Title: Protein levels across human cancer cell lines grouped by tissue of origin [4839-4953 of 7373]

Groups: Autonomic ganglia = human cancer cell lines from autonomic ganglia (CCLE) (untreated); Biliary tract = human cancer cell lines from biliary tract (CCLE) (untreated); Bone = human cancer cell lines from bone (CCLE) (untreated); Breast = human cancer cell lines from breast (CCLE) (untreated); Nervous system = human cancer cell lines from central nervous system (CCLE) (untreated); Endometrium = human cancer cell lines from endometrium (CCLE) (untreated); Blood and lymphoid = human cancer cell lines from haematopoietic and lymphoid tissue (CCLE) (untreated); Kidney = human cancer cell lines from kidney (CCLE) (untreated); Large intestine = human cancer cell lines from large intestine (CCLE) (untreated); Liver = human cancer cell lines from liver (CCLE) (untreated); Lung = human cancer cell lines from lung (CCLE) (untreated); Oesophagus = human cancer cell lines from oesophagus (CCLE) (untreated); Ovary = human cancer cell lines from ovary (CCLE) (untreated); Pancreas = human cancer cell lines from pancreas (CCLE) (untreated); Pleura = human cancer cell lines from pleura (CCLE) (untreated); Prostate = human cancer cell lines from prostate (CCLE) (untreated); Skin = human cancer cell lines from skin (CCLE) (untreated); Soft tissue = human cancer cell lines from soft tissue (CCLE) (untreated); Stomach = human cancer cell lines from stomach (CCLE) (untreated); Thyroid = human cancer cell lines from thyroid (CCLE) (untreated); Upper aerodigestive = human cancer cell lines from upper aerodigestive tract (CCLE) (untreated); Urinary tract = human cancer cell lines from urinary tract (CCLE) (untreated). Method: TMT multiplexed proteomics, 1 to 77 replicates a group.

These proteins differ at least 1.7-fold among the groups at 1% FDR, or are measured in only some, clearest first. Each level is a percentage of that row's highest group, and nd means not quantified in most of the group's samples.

gene_name	protein	Autonomic ganglia	Biliary tract	Bone	Breast	Nervous system	Endometrium	Blood and lymphoid	Kidney	Large intestine	Liver	Lung	Oesophagus	Ovary	Pancreas	Pleura	Prostate	Skin	Soft tissue	Stomach	Thyroid	Upper aerodigestive	Urinary tract
COX6B1	Cytochrome c oxidase subunit 6B1	36	100	58	50	45	68	71	37	54	42	51	53	58	50	34	70	52	43	62	23	64	48
TRIM59-IFT80	Tripartite motif-containing protein 59	nd	nd	65	60	27	95	59	97	54	nd	68	75	48	63	34	98	28	100	53	91	62	39
SPAG9	C-Jun-amino-terminal kinase-interacting protein 4	56	61	36	48	57	42	54	86	46	44	52	39	50	55	100	42	68	60	53	85	42	59
NKAPD1	Uncharacterized protein NKAPD1	81	nd	94	79	61	74	100	nd	75	82	72	79	64	67	47	91	80	72	83	30	60	83
RRAGA	Ras-related GTP-binding protein A	57	38	34	64	79	41	35	62	46	51	49	36	56	49	100	35	53	55	53	81	57	56
DGCR8	Microprocessor complex subunit DGCR8	52	50	100	61	58	82	77	55	63	78	60	84	60	63	39	73	68	72	53	42	74	75
DHX29	ATP-dependent RNA helicase DHX29	32	51	37	50	66	40	40	49	45	39	52	48	53	54	79	34	48	55	53	100	55	43
GGA2	ADP-ribosylation factor-binding protein GGA2	75	100	76	77	51	78	93	81	58	78	62	59	64	59	71	54	80	79	61	43	54	62
NAA50	N-alpha-acetyltransferase 50	100	36	71	61	47	63	82	60	65	54	61	56	59	48	69	68	61	76	58	63	44	61
ZNF318	Zinc finger protein 318	87	70	100	69	63	86	92	47	65	73	70	91	69	67	38	79	67	65	65	36	97	73
CAMKK1	Calcium/calmodulin-dependent protein kinase kinase 1	24	nd	nd	30	39	21	26	63	nd	nd	nd	40	nd	24	100	40	nd	26	38	79	29	nd
HECTD3	E3 ubiquitin-protein ligase HECTD3	46	69	54	76	92	58	89	87	83	75	69	51	61	55	100	69	86	81	74	82	61	71
RABGGTA	Geranylgeranyl transferase type-2 subunit alpha	59	56	69	75	53	48	100	68	83	63	74	61	66	58	94	60	88	64	86	100	74	60
RFXANK	DNA-binding protein RFXANK	60	45	74	62	58	88	100	45	47	51	64	49	61	48	42	79	59	59	62	43	50	66
NFKBIB	NF-kappa-B inhibitor beta	36	nd	76	70	39	50	100	74	58	49	58	52	62	56	69	45	55	64	60	44	49	61
RAB35	Ras-related protein Rab-35	75	100	47	63	71	57	45	89	61	68	65	60	62	65	82	59	53	56	72	68	81	71
CDC25C	M-phase inducer phosphatase 3	67	25	71	70	56	79	100	68	67	67	62	81	40	52	42	49	61	80	52	47	52	72
SNU13	NHP2-like protein 1	69	49	100	59	49	83	98	40	69	75	68	86	67	66	47	87	60	57	64	47	84	71
HERC5	E3 ISG15--protein ligase HERC5	nd	20	23	42	51	21	46	54	21	44	37	26	44	73	100	26	44	40	39	65	46	70
SLC12A5	Solute carrier family 12 member 5	nd	100	94	53	60	69	31	90	51	75	57	57	64	91	90	55	38	70	64	49	55	60
UBTD2	Ubiquitin domain-containing protein 2	78	70	75	66	70	100	46	62	56	70	63	78	94	58	47	46	59	87	62	68	60	67
RAPGEF1	Rap guanine nucleotide exchange factor 1	35	nd	48	55	56	47	100	66	70	nd	53	48	38	55	88	46	67	70	59	72	56	57
TMEM101	Transmembrane protein 101	nd	nd	nd	52	nd	nd	nd	100	58	nd	66	nd	nd	nd	nd	nd	nd	nd	67	nd	79	77
VWA8	von Willebrand factor A domain-containing protein 8	27	100	39	46	39	42	32	43	58	53	41	51	55	46	51	34	47	39	53	54	56	46
SYNJ1		57	nd	59	59	100	47	59	47	48	47	56	41	45	55	42	70	69	53	47	93	51	56
CDK3	Cyclin-dependent kinase 3	72	nd	52	71	51	49	100	73	66	55	62	56	61	55	55	58	91	59	59	55	52	77
UBN1	Ubinuclein-1	100	31	100	75	71	97	98	63	88	79	75	96	79	81	72	83	87	96	65	68	97	77
ZNF568	Zinc finger protein 568	nd	nd	nd	nd	nd	nd	nd	nd	87	nd	nd	nd	nd	nd	39	100	nd	nd	nd	70	94	nd
CASP4	Caspase-4	24	15	18	25	31	15	43	38	32	31	31	25	25	29	100	22	32	14	36	83	28	49
ZDHHC8	Palmitoyltransferase ZDHHC8	43	19	54	68	54	45	50	62	nd	nd	57	77	66	nd	43	21	nd	54	63	100	nd	nd
MSL2	E3 ubiquitin-protein ligase MSL2	57	90	77	57	58	68	100	39	62	60	65	69	69	64	40	67	59	59	65	36	91	89
VEZF1	Vascular endothelial zinc finger 1	100	46	84	56	57	60	84	46	56	66	61	58	60	55	35	72	57	48	61	47	68	63
DYNLRB1	Dynein light chain roadblock-type 1	49	46	52	53	48	32	76	52	43	42	51	39	37	47	51	42	58	42	48	100	40	47
GAPVD1	GTPase-activating protein and VPS9 domain-containing protein 1	47	36	50	60	53	47	70	60	52	52	54	51	44	45	57	39	64	55	64	100	55	45
MYO1A	Unconventional myosin-Ia	24	nd	nd	nd	nd	nd	nd	nd	100	nd	nd	nd	nd	nd	nd	nd	nd	nd	nd	nd	nd	nd
MYG1	MYG1 exonuclease	76	49	52	47	54	56	100	71	63	63	71	45	56	50	72	53	66	53	67	51	48	58
TSPAN13	Tetraspanin-13	51	84	47	82	82	61	36	63	61	53	61	77	59	63	50	100	53	24	87	33	95	53
GAPDH	Glyceraldehyde-3-phosphate dehydrogenase	89	54	60	70	78	47	100	97	73	50	74	60	72	49	76	68	95	62	74	64	59	65
AKT2	RAC-beta serine/threonine-protein kinase	53	56	41	69	67	64	81	58	64	55	53	42	54	52	70	52	73	63	54	100	44	45
CCDC71	Coiled-coil domain-containing protein 71	55	100	40	49	91	89	38	46	54	80	61	77	81	62	71	82	60	55	46	61	60	79
EFCAB14	EF-hand calcium-binding domain-containing protein 14	42	70	70	84	83	77	52	96	78	73	71	77	75	100	83	83	71	67	62	68	100	92
MGST2	Microsomal glutathione S-transferase 2	23	nd	nd	27	nd	nd	nd	nd	nd	nd	nd	27	nd	nd	15	100	25	nd	nd	28	37	nd
DNAJC30	DnaJ homolog subfamily C member 30, mitochondrial	nd	nd	nd	63	nd	nd	nd	nd	84	64	75	nd	69	nd	30	100	74	nd	nd	75	84	nd
AAK1	AP2-associated protein kinase 1	99	56	52	53	72	39	46	86	40	52	51	41	46	48	100	73	65	68	49	70	36	63
HSPA4L	Heat shock 70 kDa protein 4L	57	87	37	45	42	67	43	100	51	44	58	62	47	43	97	41	33	63	65	46	44	41
PTEN	Phosphatidylinositol 3,4,5-trisphosphate 3-phosphatase and dual-specificity protein phosphatase PTEN	100	47	48	51	38	24	80	69	58	nd	51	42	46	50	56	45	47	37	61	49	39	48
PSMG1	Proteasome assembly chaperone 1	67	51	43	60	62	55	100	74	75	64	61	56	58	56	70	56	66	68	70	97	41	57
SRSF11	Serine/arginine-rich splicing factor 11	66	72	79	68	59	80	100	59	76	63	71	92	78	65	50	86	67	70	80	50	80	71
RAB14	Ras-related protein Rab-14	42	82	58	70	77	46	46	56	56	50	55	63	57	61	56	58	55	49	70	100	76	61
MTUS1	Microtubule-associated tumor suppressor 1	57	nd	49	48	26	34	22	43	68	73	41	100	41	44	30	50	50	48	81	19	37	34
ZNF444	Zinc finger protein 444	60	64	99	60	48	59	66	44	52	100	56	76	75	58	44	87	56	65	32	51	44	60
PLEKHO1	Pleckstrin homology domain-containing family O member 1	62	19	54	nd	34	34	100	nd	nd	nd	nd	nd	20	nd	29	nd	nd	87	nd	42	nd	nd
RNF185	E3 ubiquitin-protein ligase RNF185	70	nd	77	71	97	74	48	85	62	66	66	74	72	70	64	89	70	75	63	67	100	80
GDPD1	Lysophospholipase D GDPD1	58	100	64	51	42	52	35	39	48	62	68	37	54	62	23	79	57	42	60	65	44	44
TK1	Thymidine kinase, cytosolic	81	44	54	92	34	43	100	60	54	59	47	72	43	45	42	65	51	50	39	44	47	59
ZNFX1	NFX1-type zinc finger-containing protein 1	nd	nd	31	64	72	48	55	84	58	49	53	47	47	60	100	51	72	59	65	96	67	60
PREP	Prolyl endopeptidase	59	75	59	78	53	59	90	74	82	65	69	67	49	52	70	51	100	93	82	97	57	66
SNX30	Sorting nexin-30	47	87	61	61	81	73	59	54	70	76	59	54	64	57	68	51	100	51	71	87	51	69
ARHGAP10	Rho GTPase-activating protein 10	100	32	21	39	38	34	25	52	33	30	38	39	37	38	74	35	33	37	43	49	41	47
EMILIN2	EMILIN-2	nd	nd	nd	nd	60	28	100	nd	nd	nd	nd	nd	nd	34	nd	24	nd	nd	42	28	nd	nd
BCORL1	BCL-6 corepressor-like protein 1	100	53	75	46	42	56	63	34	46	67	50	49	60	67	32	38	40	66	50	24	41	59
TRAPPC8	Trafficking protein particle complex subunit 8	41	72	56	70	70	51	84	65	60	58	70	54	63	59	89	57	68	54	65	100	50	70
SLC25A20	Mitochondrial carnitine/acylcarnitine carrier protein	50	68	51	58	100	51	67	43	58	63	63	41	66	67	63	65	79	64	56	41	38	51
RO60	RNA-binding protein RO60	97	73	41	83	75	66	92	87	78	78	79	48	66	78	56	81	100	89	71	86	59	61
DGKA	Diacylglycerol kinase alpha	34	90	35	34	38	29	69	31	52	38	48	60	49	54	100	32	43	32	50	100	94	60
KIAA2013	Uncharacterized protein KIAA2013	47	55	61	76	97	77	46	63	70	79	66	67	79	74	69	63	69	90	83	78	100	72
PAFAH1B2	Platelet-activating factor acetylhydrolase IB subunit alpha2	64	47	45	71	44	57	89	70	84	56	67	47	48	63	69	67	67	68	100	71	38	51
NAAA	N-acylethanolamine-hydrolyzing acid amidase	13	21	33	39	18	18	47	26	31	25	35	19	29	25	23	100	24	18	25	27	25	20
PCBP4	Poly(rC)-binding protein 4	76	65	78	60	69	66	91	56	68	66	62	55	59	63	66	68	88	100	61	45	44	63
MTX2	Metaxin-2	72	100	86	61	74	87	52	65	68	76	73	75	84	72	79	71	80	78	64	52	77	61
HMOX2	Heme oxygenase 2	48	77	62	46	46	61	34	51	56	41	50	61	56	68	66	48	50	48	48	56	100	49
PPFIA3	Liprin-alpha-3	nd	nd	100	66	41	nd	70	45	64	48	53	nd	40	nd	25	70	56	95	68	nd	nd	41
CLCN5	H(+)/Cl(-) exchange transporter 5	nd	nd	44	38	46	33	29	42	45	53	40	32	36	43	65	50	67	100	57	65	34	43
NBEAL1	Neurobeachin-like protein 1	nd	nd	54	51	54	36	32	100	56	63	54	44	46	63	53	54	46	50	64	nd	54	36
FMR1	Fragile X messenger ribonucleoprotein 1	61	100	64	78	83	72	51	69	68	67	67	62	72	74	60	55	62	74	72	88	59	95
CCDC186	Coiled-coil domain-containing protein 186	41	38	52	67	59	62	50	66	74	56	53	61	55	62	38	100	48	50	67	39	56	53
GBP2	Guanylate-binding protein 2	100	22	15	42	86	17	23	65	26	35	31	24	36	37	50	25	33	36	33	73	35	48
TMC5	Transmembrane channel-like protein 5	nd	nd	nd	42	nd	nd	nd	nd	100	nd	43	nd	25	nd	94	nd	nd	nd	nd	21	nd	nd
GNAI2	Guanine nucleotide-binding protein G(i) subunit alpha-2	46	90	46	51	100	50	50	83	45	51	51	50	70	59	76	58	61	58	51	96	65	72
OSBPL5	Oxysterol-binding protein-related protein 5	nd	53	77	57	74	55	33	68	67	39	41	37	48	64	100	56	68	61	56	92	51	59
AFG2A	ATPase family gene 2 protein homolog A	100	59	59	52	49	63	66	65	55	51	61	54	52	43	59	53	61	63	49	65	42	51
RPL13A	Large ribosomal subunit protein uL13	33	75	40	62	69	45	55	77	62	61	64	57	72	65	98	52	72	75	74	100	78	54
FAU	FAU ubiquitin like and ribosomal protein S30 fusion	59	39	62	61	65	53	100	90	69	68	65	52	59	62	60	52	72	69	68	80	64	58
ALDH4A1	Delta-1-pyrroline-5-carboxylate dehydrogenase, mitochondrial	23	100	81	58	33	58	34	29	41	69	40	39	32	37	31	96	36	43	44	31	39	49
EAPP	E2F-associated phosphoprotein	33	30	92	72	69	73	67	41	83	56	76	100	70	70	97	75	69	70	66	63	77	88
IGF1R	Insulin-like growth factor 1 receptor	94	100	65	45	57	51	35	48	46	64	50	95	47	59	39	43	54	68	49	72	81	57
C8orf82	UPF0598 protein C8orf82	68	38	100	65	38	61	46	42	60	53	59	56	81	53	68	87	51	42	55	31	47	39
LAMA1	Laminin subunit alpha-1	72	96	89	59	76	97	44	72	56	73	68	60	63	67	81	98	100	85	61	58	83	64
PTS	6-pyruvoyl tetrahydrobiopterin synthase	25	24	100	43	35	32	24	36	50	28	45	35	45	44	26	58	46	39	39	54	29	42
MRPS2	Small ribosomal subunit protein uS2m	89	100	86	69	61	81	55	58	76	84	73	83	78	79	92	71	74	76	76	86	100	66
NARS2	Asparaginyl-tRNA synthetase	14	100	20	23	25	25	23	22	31	34	28	27	33	28	28	29	24	19	28	39	26	20
GTPBP3	5-taurinomethyluridine-[tRNA] synthase subunit GTPB3, mitochondrial	92	92	100	70	44	91	95	51	72	71	80	93	73	62	57	84	71	58	65	47	59	55
ZFC3H1	Zinc finger C3H1 domain-containing protein	81	95	80	61	63	53	71	71	57	73	70	87	78	75	86	43	62	62	73	79	100	85
TBC1D9B	TBC1 domain family member 9B	36	52	48	78	69	54	59	81	65	57	55	42	69	53	100	48	64	60	62	92	47	51
RCC1	Regulator of chromosome condensation	81	53	100	66	47	77	95	46	64	73	68	83	67	74	47	65	58	69	59	41	77	68
SWAP70	Switch-associated protein 70	51	32	42	58	66	67	100	77	52	58	49	55	55	49	96	33	78	53	50	78	51	62
CCDC71L	Coiled-coil domain-containing protein 71L	nd	nd	65	44	48	37	40	37	37	34	45	54	45	43	86	41	62	23	31	100	69	61
CCAR1	Cell division cycle and apoptosis regulator protein 1	79	84	100	70	58	99	79	53	74	80	77	79	80	73	61	100	60	74	73	51	88	80
PTPN23	Tyrosine-protein phosphatase non-receptor type 23	50	63	47	71	81	63	62	65	75	59	61	58	64	57	100	61	80	82	78	94	41	71
ARPC5L	Actin-related protein 2/3 complex subunit 5-like protein	65	38	62	80	67	80	100	65	76	66	72	81	76	70	72	67	66	56	85	79	79	70
RPS15	Small ribosomal subunit protein uS19	79	62	77	75	75	56	97	88	76	65	72	65	72	70	80	65	79	85	90	100	70	60
MAP3K3	Mitogen-activated protein kinase kinase kinase 3	61	48	47	67	62	45	69	80	60	52	52	40	50	46	100	59	58	59	64	41	41	44
ZRANB2	Zinc finger Ran-binding domain-containing protein 2	64	52	65	61	54	62	86	56	60	52	67	70	77	56	49	100	70	63	73	46	55	80
MRPS30	Large ribosomal subunit protein mL65	69	100	78	72	81	79	51	66	83	81	83	83	81	81	97	69	74	84	75	96	79	77
PKNOX1	Homeobox protein PKNOX1	67	29	100	63	54	63	88	48	59	54	57	72	61	51	41	69	59	63	64	42	57	72
WIPI2	WD repeat domain phosphoinositide-interacting protein 2	63	87	47	76	72	50	82	81	70	57	62	62	42	59	94	64	68	57	62	100	47	61
SPIRE1	Protein spire homolog 1	51	nd	37	43	53	37	32	55	39	28	45	37	46	48	100	41	50	33	32	72	41	51
RAB22A	Ras-related protein Rab-22A	53	98	57	67	100	57	48	77	68	59	70	76	60	78	98	53	68	60	78	97	91	65
GRAMD1A	Protein Aster-A	74	nd	40	57	81	62	38	72	36	57	51	34	58	45	55	67	62	58	41	100	47	46
MAFK	Transcription factor MafK	nd	98	nd	56	49	61	52	45	66	62	71	69	nd	70	78	65	46	18	62	38	100	65
VCPIP1	Deubiquitinating protein VCPIP1	76	51	63	69	53	56	100	84	64	53	67	68	75	63	78	71	74	52	68	95	69	69
THUMPD1	THUMP domain-containing protein 1	78	81	44	73	65	69	90	82	75	65	65	51	68	68	83	70	64	74	100	93	53	61
MPHOSPH10	U3 small nucleolar ribonucleoprotein protein MPP10	69	81	100	59	49	94	72	47	71	67	70	90	73	66	78	86	70	68	64	42	76	70
GSTCD	Glutathione S-transferase C-terminal domain-containing protein	77	nd	66	81	49	64	100	78	78	64	62	60	66	52	73	66	64	73	79	70	48	64
TLE1	Transducin-like enhancer protein 1	39	100	34	57	48	77	32	56	42	58	45	53	67	48	78	34	45	47	58	51	66	56